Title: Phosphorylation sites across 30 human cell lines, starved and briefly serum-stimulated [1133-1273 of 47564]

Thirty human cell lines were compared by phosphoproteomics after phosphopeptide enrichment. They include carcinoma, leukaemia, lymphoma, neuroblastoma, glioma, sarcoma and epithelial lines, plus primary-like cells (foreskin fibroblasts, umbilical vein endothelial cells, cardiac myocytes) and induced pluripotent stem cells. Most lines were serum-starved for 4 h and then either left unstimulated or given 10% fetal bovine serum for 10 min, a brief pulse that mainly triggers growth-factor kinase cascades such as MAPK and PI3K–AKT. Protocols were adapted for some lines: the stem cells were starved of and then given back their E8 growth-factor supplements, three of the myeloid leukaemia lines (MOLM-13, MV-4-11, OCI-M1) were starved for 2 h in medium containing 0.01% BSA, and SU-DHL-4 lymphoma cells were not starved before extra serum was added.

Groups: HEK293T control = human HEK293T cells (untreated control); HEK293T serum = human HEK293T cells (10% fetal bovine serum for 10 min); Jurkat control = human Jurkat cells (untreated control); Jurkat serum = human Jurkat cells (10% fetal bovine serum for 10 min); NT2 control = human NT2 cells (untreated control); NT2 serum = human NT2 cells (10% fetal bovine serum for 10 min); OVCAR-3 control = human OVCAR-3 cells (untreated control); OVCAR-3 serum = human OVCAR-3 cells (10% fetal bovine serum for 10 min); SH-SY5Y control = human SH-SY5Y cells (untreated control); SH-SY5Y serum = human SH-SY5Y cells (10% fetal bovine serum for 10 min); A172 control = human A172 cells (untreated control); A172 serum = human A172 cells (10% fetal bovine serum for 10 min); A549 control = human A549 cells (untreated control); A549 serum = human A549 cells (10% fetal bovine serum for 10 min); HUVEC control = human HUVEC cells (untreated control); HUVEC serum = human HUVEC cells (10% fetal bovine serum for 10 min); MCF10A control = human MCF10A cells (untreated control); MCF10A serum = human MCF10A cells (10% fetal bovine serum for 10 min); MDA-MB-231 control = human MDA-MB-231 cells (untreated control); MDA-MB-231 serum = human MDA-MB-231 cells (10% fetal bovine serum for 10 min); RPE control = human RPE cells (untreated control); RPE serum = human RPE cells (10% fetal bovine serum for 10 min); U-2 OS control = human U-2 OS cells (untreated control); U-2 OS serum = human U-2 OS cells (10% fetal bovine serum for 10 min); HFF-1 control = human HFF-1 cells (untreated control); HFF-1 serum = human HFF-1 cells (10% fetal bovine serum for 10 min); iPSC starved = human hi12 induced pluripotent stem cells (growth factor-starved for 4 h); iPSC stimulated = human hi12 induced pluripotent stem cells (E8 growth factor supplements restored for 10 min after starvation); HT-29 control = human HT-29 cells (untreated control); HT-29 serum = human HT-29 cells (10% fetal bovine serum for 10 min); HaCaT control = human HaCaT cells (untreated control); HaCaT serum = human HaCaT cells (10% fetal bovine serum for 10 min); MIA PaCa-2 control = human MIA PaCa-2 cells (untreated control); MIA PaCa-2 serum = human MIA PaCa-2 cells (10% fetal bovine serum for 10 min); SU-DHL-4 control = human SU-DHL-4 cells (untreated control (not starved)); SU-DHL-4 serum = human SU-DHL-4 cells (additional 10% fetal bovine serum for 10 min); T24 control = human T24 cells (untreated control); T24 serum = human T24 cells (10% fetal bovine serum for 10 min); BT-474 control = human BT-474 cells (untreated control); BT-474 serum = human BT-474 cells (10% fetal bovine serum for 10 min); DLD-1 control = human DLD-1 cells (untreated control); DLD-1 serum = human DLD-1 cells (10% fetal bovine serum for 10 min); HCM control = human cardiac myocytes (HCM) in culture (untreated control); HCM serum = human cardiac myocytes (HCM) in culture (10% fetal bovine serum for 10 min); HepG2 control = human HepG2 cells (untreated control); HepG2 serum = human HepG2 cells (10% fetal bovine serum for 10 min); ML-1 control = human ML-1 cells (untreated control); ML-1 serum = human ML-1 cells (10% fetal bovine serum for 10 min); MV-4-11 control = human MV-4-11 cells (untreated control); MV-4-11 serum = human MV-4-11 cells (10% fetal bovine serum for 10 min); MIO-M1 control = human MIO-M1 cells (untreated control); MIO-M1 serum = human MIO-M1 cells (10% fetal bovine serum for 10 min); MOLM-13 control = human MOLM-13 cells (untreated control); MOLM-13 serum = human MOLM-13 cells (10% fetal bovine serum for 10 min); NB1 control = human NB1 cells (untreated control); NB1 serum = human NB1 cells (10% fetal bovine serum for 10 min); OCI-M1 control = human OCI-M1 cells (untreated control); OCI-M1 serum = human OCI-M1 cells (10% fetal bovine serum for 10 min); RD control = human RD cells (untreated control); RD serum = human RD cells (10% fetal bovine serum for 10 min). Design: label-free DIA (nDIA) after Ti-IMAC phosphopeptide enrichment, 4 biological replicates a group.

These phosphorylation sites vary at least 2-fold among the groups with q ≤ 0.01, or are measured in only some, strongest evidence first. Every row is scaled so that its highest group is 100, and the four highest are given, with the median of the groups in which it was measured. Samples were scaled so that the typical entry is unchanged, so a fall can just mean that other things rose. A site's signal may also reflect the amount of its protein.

- TBC1D9 S1192, TBC1 domain family member 9 [Q6ZT07]: T24 control (100), RD control (64), HCM serum (59), A172 control (56), median of 34 (5)
- SRRM2 S1132, Serine/arginine repetitive matrix protein 2 [Q9UQ35]: MIA PaCa-2 serum (100), SU-DHL-4 control (97), HaCaT control (92), SU-DHL-4 serum (90), median of 58 (<1)
- RSF1 S397, Remodeling and spacing factor 1 [Q96T23]: OVCAR-3 control (100), OVCAR-3 serum (82), NT2 control (56), OCI-M1 control (55), median of 60 (17)
- MAP3K11 S507, Mitogen-activated protein kinase kinase kinase 11 [Q16584]: HUVEC control (100), HUVEC serum (89), A172 control (32), RPE control (31), median of 58 (11)
- YAP1 S289, Transcriptional coactivator YAP1 [P46937]: T24 control (100), HFF-1 serum (96), HCM serum (88), U-2 OS control (83), median of 52 (37)
- GRAMD1A S267, Protein Aster-A [Q96CP6]: MIA PaCa-2 serum (100), MIA PaCa-2 control (84), NT2 control (84), Jurkat control (65), median of 48 (3)
- INPP5F S668, Phosphatidylinositide phosphatase SAC2 [Q9Y2H2]: NB1 serum (100), NB1 control (98), HUVEC control (52), HUVEC serum (49), median of 54 (13)
- MAD2L1BP S102, MAD2L1-binding protein [Q15013]: NT2 control (100), NT2 serum (90), SU-DHL-4 control (73), HEK293T control (63), median of 54 (15)
- GPRIN1 T877, G protein-regulated inducer of neurite outgrowth 1 [Q7Z2K8]: NB1 serum (100), NB1 control (75), MIA PaCa-2 serum (26), SH-SY5Y serum (26), median of 36 (7)
- PIK3R1 Y580, Phosphatidylinositol 3-kinase regulatory subunit alpha [P27986]: HFF-1 control (100), HFF-1 serum (81), MV-4-11 control (54), MV-4-11 serum (54), median of 46 (3)
- SUFU S342, Suppressor of fused homolog [Q9UMX1]: U-2 OS serum (100), HFF-1 control (96), HFF-1 serum (84), RPE serum (64), median of 54 (29)
- MTCL1 S1808, Microtubule cross-linking factor 1 [Q9Y4B5]: HFF-1 control (100), A549 control (84), HCM control (79), A549 serum (73), median of 46 (20)
- SLTM S289, SAFB-like transcription modulator [Q9NWH9]: SU-DHL-4 control (100), SU-DHL-4 serum (95), NT2 control (93), HaCaT control (92), median of 60 (<1)
- LRRC8A S217, Volume-regulated anion channel subunit LRRC8A [Q8IWT6]: HUVEC serum (100), HUVEC control (87), HaCaT serum (78), HCM serum (70), median of 58 (32)
- GTPBP1 S12, GTP-binding protein 1 [O00178]: RD control (100), HEK293T control (73), NB1 serum (65), NB1 control (63), median of 48 (32)
- MPRIP T542, Myosin phosphatase Rho-interacting protein [Q6WCQ1]: HFF-1 control (100), HFF-1 serum (90), HCM serum (67), HCM control (66), median of 60 (13)
- MYCBP2 S3426, E3 ubiquitin-protein ligase MYCBP2 [O75592]: MCF10A serum (100), HCM serum (83), HFF-1 serum (45), HUVEC serum (43), median of 30 (9)
- MAST4 S1467, Microtubule-associated serine/threonine-protein kinase 4 [O15021]: MCF10A serum (100), MCF10A control (100), HCM serum (70), HUVEC serum (57), median of 50 (6)
- MKI67 S1861, Proliferation marker protein Ki-67 [P46013]: HaCaT control (100), T24 serum (85), HaCaT serum (85), T24 control (83), median of 48 (5)
- EIF4EBP1 S83, Eukaryotic translation initiation factor 4E-binding protein 1 [Q13541]: MCF10A serum (100), MIA PaCa-2 serum (81), MIA PaCa-2 control (74), MOLM-13 serum (74), median of 52 (24)
- FOXO1 S329, Forkhead box protein O1 [Q12778]: SU-DHL-4 serum (100), SU-DHL-4 control (67), HUVEC serum (19), HUVEC control (15), median of 40 (1)
- MTCL1 S196, Microtubule cross-linking factor 1 [Q9Y4B5]: A549 control (100), A549 serum (63), HUVEC control (49), A172 control (47), median of 54 (13)
- RBM7 S204, RNA-binding protein 7 [Q9Y580]: HaCaT serum (100), HCM serum (88), T24 serum (73), U-2 OS serum (68), median of 58 (11)
- SRCIN1 S522, SRC kinase signaling inhibitor 1 [Q9C0H9]: BT-474 control (100), BT-474 serum (88), SH-SY5Y control (18), SH-SY5Y serum (12), median of 26 (1)
- TNS3 S361, Tensin-3 [Q68CZ2]: RPE serum (100), RPE control (86), ML-1 control (70), HepG2 serum (59), median of 38 (16)
- PARD6B S11, Partitioning defective 6 homolog beta [Q9BYG5]: ML-1 control (100), ML-1 serum (89), DLD-1 control (86), HepG2 serum (73), median of 44 (17)
- ROBO3 S1263, Roundabout homolog 3 [Q96MS0]: MCF10A serum (100), MCF10A control (68), HUVEC serum (59), Jurkat serum (58), median of 42 (7)
- ERBB2 S998, Receptor tyrosine-protein kinase erbB-2 [P04626]: BT-474 serum (100), BT-474 control (32), iPSC stimulated (17), HFF-1 serum (12), median of 42 (2)
- SORBS3 S606, Vinexin [O60504]: HFF-1 serum (100), HCM serum (99), RPE serum (55), A172 serum (51), median of 58 (10)
- TONSL S905, Tonsoku-like protein [Q96HA7]: MV-4-11 serum (100), MV-4-11 control (93), DLD-1 control (65), Jurkat serum (62), median of 58 (21)
- PRKD1 S237, Serine/threonine-protein kinase D1 [Q15139]: HFF-1 serum (100), RPE serum (32), HCM serum (27), MIO-M1 serum (18), median of 30 (3)
- CRAMP1 S307, Protein cramped-like [Q96RY5]: Jurkat serum (100), Jurkat control (78), MV-4-11 control (37), MV-4-11 serum (33), median of 48 (4)
- NCOA1 S372, Nuclear receptor coactivator 1 [Q15788]: RD serum (100), NB1 serum (97), RD control (92), U-2 OS serum (78), median of 54 (25)
- AGFG1 S362, Arf-GAP domain and FG repeat-containing protein 1 [P52594]: HFF-1 serum (100), HCM serum (98), OVCAR-3 serum (98), A549 serum (83), median of 58 (3)
- PLEC S1732, Plectin [Q15149]: HCM control (100), HCM serum (91), HFF-1 serum (80), HFF-1 control (64), median of 60 (5)
- EXOC7 S250, Exocyst complex component 7 [Q9UPT5]: HFF-1 control (100), HUVEC control (85), HUVEC serum (72), RPE control (64), median of 60 (21)
- AHNAK S1452, Neuroblast differentiation-associated protein AHNAK [Q09666]: MIO-M1 serum (100), MDA-MB-231 serum (61), HaCaT serum (52), ML-1 serum (49), median of 50 (5)
- FOXA1 S331, Hepatocyte nuclear factor 3-alpha [P55317]: BT-474 control (100), BT-474 serum (96), HT-29 control (81), DLD-1 serum (71), median of 42 (7)
- BAD S118, Bcl2-associated agonist of cell death [Q92934]: MCF10A control (100), MIO-M1 serum (94), MCF10A serum (81), BT-474 serum (75), median of 60 (16)
- RPS26 S54, Small ribosomal subunit protein eS26 [P62854]: MIA PaCa-2 serum (100), MIA PaCa-2 control (86), MCF10A serum (18), MCF10A control (16), median of 54 (6)
- SVIL S245, Supervillin [O95425]: HCM serum (100), HCM control (91), RPE control (73), HaCaT control (69), median of 58 (15)
- SPEG S269, Striated muscle preferentially expressed protein kinase [Q15772]: HFF-1 serum (100), HCM serum (62), HCM control (47), HFF-1 control (46), median of 34 (3)
- USP42 S754, Ubiquitin carboxyl-terminal hydrolase 42 [Q9H9J4]: U-2 OS serum (100), U-2 OS control (92), NT2 serum (56), MIA PaCa-2 serum (53), median of 52 (16)
- MACF1 S6967, Microtubule-actin cross-linking factor 1, isoforms 1/2/3/4/5 [Q9UPN3]: RPE serum (100), MIO-M1 serum (92), MCF10A serum (83), ML-1 serum (77), median of 58 (18)
- SHROOM1 S401, Protein Shroom1 [Q2M3G4]: HT-29 control (100), HT-29 serum (97), MIO-M1 serum (38), MIO-M1 control (32), median of 44 (6)
- IRAG2 S131, Inositol 1,4,5-triphosphate receptor associated 2 [Q12912]: SU-DHL-4 control (100), SU-DHL-4 serum (91), MV-4-11 serum (10), MOLM-13 serum (10), median of 14 (7)
- USP47 S1088, Ubiquitin carboxyl-terminal hydrolase 47 [Q96K76]: NB1 serum (100), NB1 control (99), SH-SY5Y serum (76), SH-SY5Y control (71), median of 32 (1)
- MOB3A T26, MOB kinase activator 3A [Q96BX8]: HFF-1 serum (100), MV-4-11 control (60), HCM serum (53), SU-DHL-4 control (47), median of 48 (7)
- MSANTD2 S13, Myb/SANT-like DNA-binding domain-containing protein 2 [Q6P1R3]: SH-SY5Y control (100), SH-SY5Y serum (97), MDA-MB-231 control (46), T24 control (44), median of 40 (13)
- SYNC S325, Syncoilin [Q9H7C4]: HFF-1 serum (100), HFF-1 control (94), RPE serum (87), RPE control (73), median of 40 (3)
- PRRC2A S2036, Protein PRRC2A [P48634]: SH-SY5Y control (100), NT2 control (99), iPSC stimulated (92), iPSC starved (81), median of 38 (7)
- PLEC S4622, Plectin [Q15149]: HFF-1 control (100), MDA-MB-231 control (59), MDA-MB-231 serum (30), A172 serum (27), median of 52 (7)
- MAP1B S1400, Microtubule-associated protein 1B [P46821]: A172 serum (100), NB1 control (94), NB1 serum (89), HUVEC serum (86), median of 54 (2)
- MPP1 S243, 55 kDa erythrocyte membrane protein [Q00013]: OCI-M1 control (100), OCI-M1 serum (88), Jurkat serum (16), HCM control (16), median of 50 (3)
- EPB41L1 S784, Band 4.1-like protein 1 [Q9H4G0]: HaCaT control (100), HaCaT serum (65), A549 serum (39), A549 control (37), median of 44 (4)
- FLNA S1734, Filamin-A [P21333]: HUVEC control (100), HUVEC serum (99), HCM control (70), HFF-1 control (70), median of 44 (10)
- NDUFA8 S151, NADH dehydrogenase [ubiquinone] 1 alpha subcomplex subunit 8 [P51970]: SU-DHL-4 control (100), SU-DHL-4 serum (89), OCI-M1 serum (25), MOLM-13 serum (20), median of 30 (2)
- LMNA S628, Prelamin-A/C [P02545]: HFF-1 serum (100), HT-29 serum (93), OVCAR-3 control (89), MIO-M1 serum (87), median of 58 (32)
- SSB S366, Lupus La protein [P05455]: U-2 OS serum (100), Jurkat serum (64), U-2 OS control (60), iPSC stimulated (46), median of 60 (8)
- GSE1 T433, Genetic suppressor element 1 [Q14687]: SH-SY5Y control (100), SH-SY5Y serum (96), OCI-M1 control (77), OCI-M1 serum (67), median of 58 (8)
- RSL1D1 S427, Ribosomal L1 domain-containing protein 1 [O76021]: HaCaT control (100), SU-DHL-4 control (82), SU-DHL-4 serum (63), HaCaT serum (59), median of 52 (<1)
- DOK3 S330, Docking protein 3 [Q7L591]: SU-DHL-4 control (100), SU-DHL-4 serum (94), MV-4-11 control (51), MV-4-11 serum (49), median of 14 (10)
- MINK1 S674, Misshapen-like kinase 1 [Q8N4C8]: HFF-1 control (100), HFF-1 serum (75), MCF10A control (52), MIO-M1 control (44), median of 60 (14)
- LYSMD4 S58, LysM and putative peptidoglycan-binding domain-containing protein 4 [Q5XG99]: iPSC starved (100), iPSC stimulated (94), NT2 control (63), NT2 serum (50), median of 42 (<1)
- PROX1 S511, Prospero homeobox protein 1 [Q92786]: HepG2 serum (100), HepG2 control (96), SH-SY5Y control (72), SH-SY5Y serum (67), median of 26 (1)
- PHLDA2 S144, Pleckstrin homology-like domain family A member 2 [Q53GA4]: HT-29 control (100), MDA-MB-231 control (79), DLD-1 control (61), HaCaT control (55), median of 44 (18)
- SPTAN1 T2020, Spectrin alpha chain, non-erythrocytic 1 [Q13813]: HCM control (100), HCM serum (58), RD control (50), RD serum (44), median of 50 (7)
- FAM83H S523, Protein FAM83H [Q6ZRV2]: HaCaT control (100), HaCaT serum (48), HT-29 control (42), BT-474 control (38), median of 54 (3)
- FRMD4A S800, FERM domain-containing protein 4A [Q9P2Q2]: HCM control (100), HCM serum (98), RPE control (65), A172 control (57), median of 52 (11)
- NFIX S301, Nuclear factor 1 X-type [Q14938]: HFF-1 control (100), HFF-1 serum (89), MIO-M1 serum (75), MIO-M1 control (69), median of 46 (3)
- CDK16 S12, Cyclin-dependent kinase 16 [Q00536]: HCM control (100), HCM serum (92), MIO-M1 serum (59), MIA PaCa-2 serum (51), median of 50 (22)
- GATA3 S115, Trans-acting T-cell-specific transcription factor GATA-3 [P23771]: NB1 serum (100), SH-SY5Y serum (75), T24 serum (73), BT-474 serum (65), median of 28 (4)
- TNKS1BP1 S498, 182 kDa tankyrase-1-binding protein [Q9C0C2]: OVCAR-3 serum (100), BT-474 serum (95), BT-474 control (78), NT2 serum (53), median of 60 (10)
- ARHGAP29 S499, Rho GTPase-activating protein 29 [Q52LW3]: HCM serum (100), HUVEC serum (100), OVCAR-3 control (96), OVCAR-3 serum (92), median of 50 (16)
- MKI67 S2223, Proliferation marker protein Ki-67 [P46013]: DLD-1 serum (100), OCI-M1 serum (85), OCI-M1 control (82), U-2 OS serum (73), median of 58 (25)
- CDK17 S122, Cyclin-dependent kinase 17 [Q00537]: HUVEC serum (100), HUVEC control (95), MCF10A serum (37), RPE serum (26), median of 60 (5)
- AHNAK2 S3482, Protein AHNAK2 [Q8IVF2]: HCM control (100), HCM serum (79), HaCaT control (59), HaCaT serum (42), median of 44 (6)
- AHNAK2 S1997, Protein AHNAK2 [Q8IVF2]: HCM control (100), HCM serum (79), HaCaT control (59), HaCaT serum (42), median of 44 (6)
- C6orf132 T389, Uncharacterized protein C6orf132 [Q5T0Z8]: BT-474 control (100), BT-474 serum (77), HaCaT control (49), OVCAR-3 control (38), median of 22 (21)
- IRS2 T527, Insulin receptor substrate 2 [Q9Y4H2]: HFF-1 serum (100), HFF-1 control (49), HT-29 serum (48), RPE serum (44), median of 52 (8)
- PLEKHA5 S382, Pleckstrin homology domain-containing family A member 5 [Q9HAU0]: NT2 control (100), MCF10A control (81), HT-29 control (77), iPSC starved (74), median of 56 (16)
- AHNAK S332, Neuroblast differentiation-associated protein AHNAK [Q09666]: HFF-1 serum (100), MIO-M1 serum (47), HCM serum (33), RPE serum (26), median of 50 (4)
- ZBTB38 S309, Zinc finger and BTB domain-containing protein 38 [Q8NAP3]: RPE control (100), RPE serum (85), MIA PaCa-2 serum (76), MIA PaCa-2 control (75), median of 54 (17)
- UBR4 S362, E3 ubiquitin-protein ligase UBR4 [Q5T4S7]: MCF10A serum (100), MDA-MB-231 serum (62), U-2 OS serum (61), MCF10A control (60), median of 60 (19)
- SEPTIN9 S111, Septin-9 [Q9UHD8]: HCM control (100), HT-29 control (80), HFF-1 control (46), BT-474 control (40), median of 44 (2)
- MTUS1 S199, Microtubule-associated tumor suppressor 1 [Q9ULD2]: A549 serum (100), DLD-1 serum (34), OVCAR-3 serum (25), A549 control (20), median of 20 (2)
- MARK2 S380, Serine/threonine-protein kinase MARK2 [Q7KZI7]: SU-DHL-4 control (100), MCF10A serum (80), MIO-M1 serum (69), MCF10A control (60), median of 50 (4)
- ATF2 S266, Cyclic AMP-dependent transcription factor ATF-2 [P15336]: HUVEC serum (100), HT-29 serum (100), MIA PaCa-2 serum (96), HT-29 control (84), median of 60 (28)
- EIF4H S193, Eukaryotic translation initiation factor 4H [Q15056]: ML-1 control (100), HFF-1 control (71), MIO-M1 control (58), ML-1 serum (54), median of 56 (6)
- TBC1D4 S591, TBC1 domain family member 4 [O60343]: HepG2 control (100), HepG2 serum (42), NT2 control (38), DLD-1 control (37), median of 56 (5)
- SPECC1 S914, Cytospin-B [Q5M775]: RPE control (100), RPE serum (67), MIO-M1 serum (57), MIO-M1 control (55), median of 54 (10)
- LMO7 T1048, LIM domain only protein 7 [Q8WWI1]: A172 control (100), A172 serum (97), T24 control (71), MIO-M1 serum (65), median of 60 (15)
- STRIP2 S318, Striatin-interacting protein 2 [Q9ULQ0]: MCF10A control (100), RPE control (85), MCF10A serum (77), HUVEC control (72), median of 54 (28)
- MPP7 S490, MAGUK p55 subfamily member 7 [Q5T2T1]: HepG2 control (100), HepG2 serum (97), A172 control (26), A172 serum (24), median of 30 (7)
- SLCO4A1 S43, Solute carrier organic anion transporter family member 4A1 [Q96BD0]: MIA PaCa-2 control (100), T24 control (77), ML-1 control (72), MIA PaCa-2 serum (62), median of 48 (6)
- PDLIM5 S313, PDZ and LIM domain protein 5 [Q96HC4]: HUVEC control (100), HUVEC serum (90), T24 control (72), HCM serum (69), median of 56 (16)
- DERL1 S226, Derlin-1 [Q9BUN8]: U-2 OS serum (100), U-2 OS control (87), NB1 serum (48), ML-1 serum (35), median of 26 (5)
- CD2AP S256, CD2-associated protein [Q9Y5K6]: HT-29 control (100), HT-29 serum (92), HaCaT serum (28), HaCaT control (24), median of 38 (1)
- SYNPO S833, Synaptopodin [Q8N3V7]: HUVEC control (100), HUVEC serum (83), HFF-1 control (81), RPE control (80), median of 40 (11)
- NHSL2 S899, NHS-like protein 2 [Q5HYW2]: ML-1 serum (100), NB1 serum (65), HCM serum (56), NB1 control (34), median of 22 (3)
- JAK2 Y570, Tyrosine-protein kinase JAK2 [O60674]: OCI-M1 serum (100), OCI-M1 control (87), SU-DHL-4 serum (7), MV-4-11 control (6), median of 18 (2)
- SORBS2 S302, Sorbin and SH3 domain-containing protein 2 [O94875]: HUVEC control (100), HUVEC serum (82), ML-1 serum (72), ML-1 control (66), median of 30 (10)
- SH3KBP1 S79, SH3 domain-containing kinase-binding protein 1 [Q96B97]: Jurkat control (100), Jurkat serum (69), SU-DHL-4 control (34), SU-DHL-4 serum (27), median of 32 (1)
- RELL1 S244, RELT-like protein 1 [Q8IUW5]: HUVEC control (100), HUVEC serum (77), HFF-1 control (72), HFF-1 serum (55), median of 56 (10)
- FAF1 S582, FAS-associated factor 1 [Q9UNN5]: OCI-M1 control (100), OCI-M1 serum (95), SU-DHL-4 control (56), SU-DHL-4 serum (47), median of 52 (7)
- KIF18B S633, Kinesin-like protein KIF18B [Q86Y91]: U-2 OS serum (100), MIO-M1 serum (99), MDA-MB-231 serum (69), DLD-1 serum (60), median of 52 (10)
- AHCTF1 S2154, Protein ELYS [Q8WYP5]: OCI-M1 control (100), OCI-M1 serum (72), RD serum (55), BT-474 control (55), median of 60 (20)
- SP9 S440, Transcription factor Sp9 [P0CG40]: A549 serum (100), A549 control (99), RD serum (56), RD control (55), median of 16 (3)
- PHLDB2 S513, Pleckstrin homology-like domain family B member 2 [Q86SQ0]: HCM control (100), RPE control (93), HFF-1 control (93), MCF10A control (93), median of 48 (48)
- PBX2 S395, Pre-B-cell leukemia transcription factor 2 [P40425]: HFF-1 serum (100), SH-SY5Y serum (99), HFF-1 control (92), SH-SY5Y control (90), median of 58 (26)
- PLEKHA5 S933, Pleckstrin homology domain-containing family A member 5 [Q9HAU0]: HFF-1 control (100), MDA-MB-231 control (82), NT2 control (70), NT2 serum (58), median of 54 (18)
- HECTD1 S1533, E3 ubiquitin-protein ligase HECTD1 [Q9ULT8]: HFF-1 control (100), SH-SY5Y control (96), HepG2 control (85), HepG2 serum (83), median of 60 (24)
- SHANK3 S1585, SH3 and multiple ankyrin repeat domains protein 3 [Q9BYB0]: HUVEC control (100), HUVEC serum (81), HepG2 control (11), HepG2 serum (7), median of 24 (<1)
- TJP2 S702, Tight junction protein 2 [Q9UDY2]: MCF10A control (100), HepG2 control (77), HT-29 serum (69), DLD-1 control (66), median of 60 (5)
- DDX59 S76, Probable ATP-dependent RNA helicase DDX59 [Q5T1V6]: NB1 control (100), Jurkat control (88), NB1 serum (85), Jurkat serum (84), median of 60 (11)
- AHCTF1 T1808, Protein ELYS [Q8WYP5]: BT-474 control (100), BT-474 serum (87), NT2 control (65), HEK293T control (62), median of 54 (22)
- EXPH5 S1753, Exophilin-5 [Q8NEV8]: HT-29 serum (100), HT-29 control (99), BT-474 control (85), BT-474 serum (76), median of 30 (1)
- TSPYL1 S436, Testis-specific Y-encoded-like protein 1 [Q9H0U9]: T24 serum (100), MIA PaCa-2 serum (86), T24 control (81), MIA PaCa-2 control (63), median of 46 (8)
- HBS1L S127, HBS1-like protein [Q9Y450]: HCM serum (100), HFF-1 serum (67), RPE serum (46), A172 serum (36), median of 60 (13)
- C2CD4C S156, C2 calcium-dependent domain-containing protein 4C [Q8TF44]: A172 serum (100), A172 control (99), U-2 OS control (42), U-2 OS serum (36), median of 38 (6)
- DACT3 S10, Dapper homolog 3 [Q96B18]: MIO-M1 control (100), SH-SY5Y control (60), SH-SY5Y serum (57), MIO-M1 serum (53), median of 26 (3)
- ZNF106 S400, Zinc finger protein 106 [Q9H2Y7]: iPSC stimulated (100), iPSC starved (76), NT2 serum (73), NT2 control (62), median of 58 (15)
- CBX8 S332, Chromobox protein homolog 8 [Q9HC52]: BT-474 serum (100), MIO-M1 serum (90), NB1 control (89), BT-474 control (89), median of 48 (27)
- EML4 T160, Echinoderm microtubule-associated protein-like 4 [Q9HC35]: HepG2 serum (100), HepG2 control (94), SH-SY5Y control (36), SH-SY5Y serum (34), median of 50 (5)
- ENO2 S263, Gamma-enolase [P09104]: NB1 control (100), NB1 serum (83), RPE control (50), RPE serum (42), median of 50 (5)
- DPYSL3 T514, Dihydropyrimidinase-related protein 3 [Q14195]: A172 control (100), A172 serum (89), NB1 serum (42), NB1 control (42), median of 38 (10)
- CAMSAP2 S443, Calmodulin-regulated spectrin-associated protein 2 [Q08AD1]: NB1 serum (100), NB1 control (81), HCM serum (55), RD serum (43), median of 50 (9)
- XRN2 S475, 5'-3' exoribonuclease 2 [Q9H0D6]: A549 control (100), A549 serum (75), HEK293T control (70), NT2 control (69), median of 54 (35)
- SPAG9 S109, C-Jun-amino-terminal kinase-interacting protein 4 [O60271]: MDA-MB-231 serum (100), MDA-MB-231 control (95), T24 serum (44), MIA PaCa-2 serum (31), median of 50 (6)
- EML1 S113, Echinoderm microtubule-associated protein-like 1 [O00423]: HFF-1 serum (100), HFF-1 control (100), HUVEC serum (79), HUVEC control (75), median of 38 (4)
- EPB41 S709, Protein 4.1 [P11171]: OCI-M1 control (100), OCI-M1 serum (72), SH-SY5Y serum (70), SH-SY5Y control (64), median of 52 (10)
- DCP2 S284, m7GpppN-mRNA hydrolase [Q8IU60]: HEK293T serum (100), Jurkat serum (98), OCI-M1 control (98), iPSC stimulated (97), median of 58 (31)
- TRIM28 S437, Transcription intermediary factor 1-beta [Q13263]: RD serum (100), RD control (71), OCI-M1 control (58), OCI-M1 serum (57), median of 30 (14)
- SYNPO2 S226, Synaptopodin-2 [Q9UMS6]: SH-SY5Y control (100), SH-SY5Y serum (91), HFF-1 control (44), HCM control (44), median of 30 (6)
- NCOR1 T1522, Nuclear receptor corepressor 1 [O75376]: SU-DHL-4 control (100), SU-DHL-4 serum (94), HaCaT control (44), HaCaT serum (39), median of 46 (4)
- PRUNE2 S699, Protein prune homolog 2 [Q8WUY3]: HCM serum (100), HCM control (55), NB1 serum (54), MIO-M1 serum (43), median of 20 (11)
- MAPKBP1 S1263, Mitogen-activated protein kinase-binding protein 1 [O60336]: HFF-1 control (100), HFF-1 serum (90), MCF10A control (64), MCF10A serum (60), median of 56 (10)
- CARMIL1 S1291, F-actin-uncapping protein LRRC16A [Q5VZK9]: HCM serum (100), HCM control (69), HT-29 serum (66), HFF-1 serum (63), median of 48 (13)
- DPYSL3 S541, Dihydropyrimidinase-related protein 3 [Q14195]: HFF-1 control (100), HFF-1 serum (91), HCM control (87), A172 control (61), median of 30 (14)
- PLEKHA7 S867, Pleckstrin homology domain-containing family A member 7 [Q6IQ23]: HaCaT control (100), HepG2 control (67), HT-29 control (65), HepG2 serum (57), median of 46 (3)
- EIF4ENIF1 S752, Eukaryotic translation initiation factor 4E transporter [Q9NRA8]: HFF-1 control (100), MV-4-11 serum (97), A549 control (94), MV-4-11 control (94), median of 60 (58)